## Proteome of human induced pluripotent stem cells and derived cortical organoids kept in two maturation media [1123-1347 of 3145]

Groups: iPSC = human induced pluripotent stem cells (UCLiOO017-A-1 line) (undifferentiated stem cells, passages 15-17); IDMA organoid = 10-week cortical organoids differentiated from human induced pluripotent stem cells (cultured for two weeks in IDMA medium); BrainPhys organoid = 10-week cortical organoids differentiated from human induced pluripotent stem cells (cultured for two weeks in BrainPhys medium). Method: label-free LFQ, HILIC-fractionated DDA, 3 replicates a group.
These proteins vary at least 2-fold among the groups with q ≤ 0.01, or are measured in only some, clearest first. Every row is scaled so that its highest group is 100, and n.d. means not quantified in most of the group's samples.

| gene | iPSC | IDMA organoid | BrainPhys organoid |
| --- | --- | --- | --- |
| CYB5R3 | 25 | 57 | 100 |
| REXO2 | 100 | 20 | 40 |
| DKC1 | 100 | 28 | 21 |
| SCAF1 | 100 | 65 | 15 |
| NCOA7 | n.d. | 100 | 11 |
| DDX39A | 13 | 23 | 100 |
| UGP2 | 100 | 23 | 22 |
| BCL9L | 100 | 20 | n.d. |
| CDC37 | 100 | 42 | 21 |
| EMG1 | 100 | 22 | 39 |
| SMARCA5 | 100 | 30 | 25 |
| UBXN7 | 100 | 48 | 22 |
| CUSTOS | 100 | 15 | n.d. |
| GOLGA4 | 100 | 18 | n.d. |
| IWS1 | 100 | 34 | 22 |
| RPL5 | 100 | 34 | 22 |
| PPHLN1 | 100 | 19 | n.d. |
| CBX3 | 100 | 27 | 21 |
| ZNF384 | 73 | 100 | 16 |
| PITHD1 | 20 | 100 | 24 |
| PSAT1 | 100 | 38 | 22 |
| EIF4G1 | 100 | 32 | 27 |
| PPP2R5E | 17 | 65 | 100 |
| NSD2 | 100 | 72 | 15 |
| THOC5 | 100 | 24 | 34 |
| RPL7A | 100 | 30 | 22 |
| SAR1B | 14 | 39 | 100 |
| ACIN1 | 100 | 51 | 22 |
| NDUFA13 | 18 | 52 | 100 |
| RHOT2 | 100 | 18 | 34 |
| NDUFC2/NDUFC2-KCTD14 | 24 | 63 | 100 |
| GAA | 24 | 100 | 71 |
| OSBPL8 | 27 | 65 | 100 |
| NAA25 | 100 | 41 | 23 |
| ST7 | 11 | 43 | 100 |
| PIP4K2B | 27 | 100 | 73 |
| ALCAM | 18 | 100 | 88 |
| MAGI2 | 14 | 100 | 21 |
| ARHGEF7 | 28 | 100 | 85 |
| CLIC1 | 100 | 23 | 27 |
| NDRG3 | 21 | 71 | 100 |
| SEC16A | 100 | 82 | 22 |
| ETFA | 26 | 61 | 100 |
| PRUNE1 | 20 | 73 | 100 |
| TXNDC5 | 100 | 33 | 20 |
| PRRC1 | 100 | 34 | 18 |
| EXOSC7 | 100 | 34 | 21 |
| MRPS16 | 19 | 39 | 100 |
| PPWD1 | 100 | 29 | 21 |
| AMOTL2 | 100 | 24 | 8 |
| RABGGTA | 22 | 83 | 100 |
| SIRT1 | 100 | 14 | n.d. |
| CDK14 | 12 | 26 | 100 |
| APMAP | 23 | 88 | 100 |
| FAHD1 | 12 | 68 | 100 |
| PFKM | 29 | 95 | 100 |
| RPS6KA1 | 100 | 20 | 34 |
| GSK3A | 26 | 100 | 92 |
| CLIC4 | 100 | 35 | 17 |
| SDF2L1 | 100 | 16 | 22 |
| PON2 | 23 | 63 | 100 |
| CNN3 | 100 | 26 | 18 |
| STX7 | 26 | 100 | 85 |
| RTCA | 19 | 46 | 100 |
| CSTF2 | 100 | 34 | 16 |
| ACAA1 | 21 | 61 | 100 |
| PAK4 | 100 | 23 | n.d. |
| TM9SF3 | 16 | 100 | 67 |
| MGRN1 | 22 | 100 | 84 |
| RAD50 | 100 | 22 | 21 |
| SYAP1 | 100 | 19 | 17 |
| PDIA5 | 100 | 22 | 17 |
| HAT1 | 100 | 26 | 18 |
| NECTIN1 | 31 | 100 | 22 |
| ZNF638 | 100 | 30 | 27 |
| TUSC3 | 12 | 75 | 100 |
| GOT2 | 25 | 81 | 100 |
| ATP6V1B2 | 25 | 81 | 100 |
| TXNRD2 | 22 | 47 | 100 |
| FSCN1 | 26 | 95 | 100 |
| RSU1 | 100 | 24 | 22 |
| SCCPDH | 27 | 100 | 96 |
| ME2 | 26 | 72 | 100 |
| SLC30A1 | 100 | 35 | 17 |
| DNAJC7 | 100 | 26 | 28 |
| PLXNC1 | n.d. | 100 | 17 |
| RRP9 | 100 | 26 | 19 |
| STMN1 | 29 | 100 | 31 |
| ARSA | 15 | 59 | 100 |
| EIF3C/EIF3CL | 100 | 30 | 39 |
| RAP1B/RAP1BL | 23 | 95 | 100 |
| LGALS1 | 13 | 28 | 100 |
| HRAS | 16 | 84 | 100 |
| UQCRC1 | 24 | 59 | 100 |
| PI4KA | 26 | 74 | 100 |
| ALYREF | 100 | 29 | 16 |
| CDC42 | 15 | 100 | 75 |
| PNKP | 100 | 34 | 19 |
| PRPF3 | 100 | 47 | 22 |
| VPS13C | 24 | 75 | 100 |
| PHACTR1 | n.d. | 16 | 100 |
| UCK2 | 100 | 22 | 38 |
| TMEM126A | 21 | 69 | 100 |
| NELFE | 100 | 22 | n.d. |
| MCMBP | 100 | 23 | n.d. |
| NUDT15 | 100 | 29 | 20 |
| S100A13 | 100 | 41 | 19 |
| PRXL2A | 20 | 69 | 100 |
| CPNE2 | 25 | 100 | 54 |
| SEMA3C | n.d. | 13 | 100 |
| NSUN2 | 100 | 27 | 40 |
| AMFR | 100 | 21 | n.d. |
| CLDN6 | 100 | n.d. | 15 |
| CD59 | 21 | 100 | 55 |
| RPS19 | 100 | 28 | 24 |
| RAB2A | 22 | 89 | 100 |
| PHPT1 | 21 | 100 | 41 |
| SMNDC1 | 100 | 25 | n.d. |
| EVL | 17 | 100 | 52 |
| UBTF | 100 | 33 | 23 |
| AAMDC | 100 | 47 | 22 |
| UTP3 | 100 | 21 | n.d. |
| TTC9 | 25 | 100 | 75 |
| TCEAL3 | 18 | 100 | 26 |
| FN3KRP | 24 | 100 | 42 |
| RBM5 | 100 | 14 | 17 |
| SNX15 | 24 | 100 | 76 |
| RAMAC/RAMACL | 100 | 36 | 23 |
| QTRT2 | 100 | 21 | 29 |
| HOMER1 | 28 | 100 | 47 |
| NDUFA8 | 26 | 100 | 96 |
| RPL18 | 100 | 24 | 34 |
| ARMCX3 | 26 | 80 | 100 |
| API5 | 100 | 42 | 23 |
| CPSF2 | 100 | 30 | 27 |
| UBXN6 | 29 | 100 | 95 |
| NLN | 100 | 37 | 29 |
| NUP54 | 100 | 42 | 24 |
| SMARCE1 | 100 | 50 | 25 |
| VDAC2 | 27 | 64 | 100 |
| OGDH | 29 | 72 | 100 |
| PRR36 | 23 | 100 | 29 |
| GTPBP4 | 100 | 21 | 27 |
| ANKMY2 | 22 | 100 | 46 |
| MIOS | 100 | 64 | 27 |
| ATP6V1D | 22 | 75 | 100 |
| RAB3D | 20 | 62 | 100 |
| PPIL4 | 100 | 36 | 23 |
| MSH6 | 100 | 22 | 22 |
| PRDX5 | 27 | 60 | 100 |
| LUC7L3 | 100 | 27 | 18 |
| CLTA | 100 | 48 | 27 |
| RELA | 25 | 95 | 100 |
| SCLY | 100 | n.d. | 16 |
| KIAA0319L | 100 | 20 | n.d. |
| DPF2 | 100 | 21 | 25 |
| PCYOX1 | 25 | 80 | 100 |
| METTL15 | 100 | 42 | 18 |
| DCX | n.d. | 100 | 38 |
| ZNF830 | 100 | 23 | n.d. |
| ARPC4 | 27 | 100 | 83 |
| VAT1 | 25 | 71 | 100 |
| DIAPH1 | 100 | 38 | 29 |
| SH3BGRL3 | 23 | 90 | 100 |
| DNASE2 | 100 | 22 | 29 |
| EIF2S2 | 100 | 28 | 24 |
| OGFOD1 | 100 | 14 | 23 |
| IARS2 | 28 | 64 | 100 |
| CDH2 | 20 | 100 | 48 |
| AHCTF1 | 100 | 19 | 14 |
| UBE2I | 100 | 44 | 25 |
| EGLN1 | 20 | 100 | 64 |
| CADM1 | 18 | 100 | 50 |
| RABGEF1 | 26 | 100 | 73 |
| ECPAS | 100 | 31 | 32 |
| AP2M1 | 26 | 100 | 93 |
| PML | 100 | 50 | 22 |
| MYH14 | 100 | n.d. | 18 |
| PLS1 | 100 | n.d. | 14 |
| MYEF2 | 26 | 100 | 74 |
| FNTB | 100 | 15 | n.d. |
| CAT | 27 | 99 | 100 |
| ATP6AP2 | 20 | 50 | 100 |
| PALM2AKAP2 | 100 | 39 | 20 |
| RAB5A | 22 | 100 | 36 |
| TPP1 | 21 | 68 | 100 |
| RPP30 | 100 | 25 | 28 |
| SF3B5 | 100 | 50 | 25 |
| ECHDC1 | 100 | 14 | 22 |
| DDX41 | 100 | 41 | 26 |
| GTF2E2 | 100 | 22 | n.d. |
| PPP1R1B | 23 | 100 | 34 |
| HLA-A | 100 | 24 | 35 |
| GRB2 | 26 | 100 | 43 |
| POLR2C | 100 | 26 | 35 |
| GTF3C3 | 100 | 32 | 20 |
| ACADM | 27 | 36 | 100 |
| FIP1L1 | 100 | 29 | n.d. |
| MAPK14 | 100 | 27 | 21 |
| SMG6 | 100 | 23 | 31 |
| HSPE1-MOB4 | 24 | 100 | 82 |
| GTF2I | 100 | 44 | 29 |
| AP1M1 | 27 | 100 | 71 |
| SMARCAD1 | 100 | 24 | 41 |
| RBM26 | 100 | 84 | 26 |
| GPHN | 27 | 100 | 75 |
| RALB | 22 | 100 | 57 |
| PDHX | 23 | 44 | 100 |
| RPL4 | 100 | 30 | 37 |
| KIF4A | 100 | 18 | 14 |
| PPP1R9A | 24 | 100 | 33 |
| CDKAL1 | 100 | 17 | n.d. |
| URB2 | 100 | 16 | n.d. |
| EIF3I | 100 | 29 | 30 |
| NAP1L1 | 100 | 37 | 25 |
| OCRL | 29 | 90 | 100 |
| NACC1 | 100 | 25 | 22 |
| PDE4DIP | 39 | 100 | 19 |
| ILF3 | 100 | 55 | 26 |
| TPM4 | 100 | 32 | 26 |
| ARHGAP32 | 26 | 100 | 45 |
| CPSF1 | 100 | 30 | 28 |
| CREBBP | 100 | 27 | 14 |
| RIOK1 | 100 | 22 | n.d. |
| BUB3 | 100 | 50 | 30 |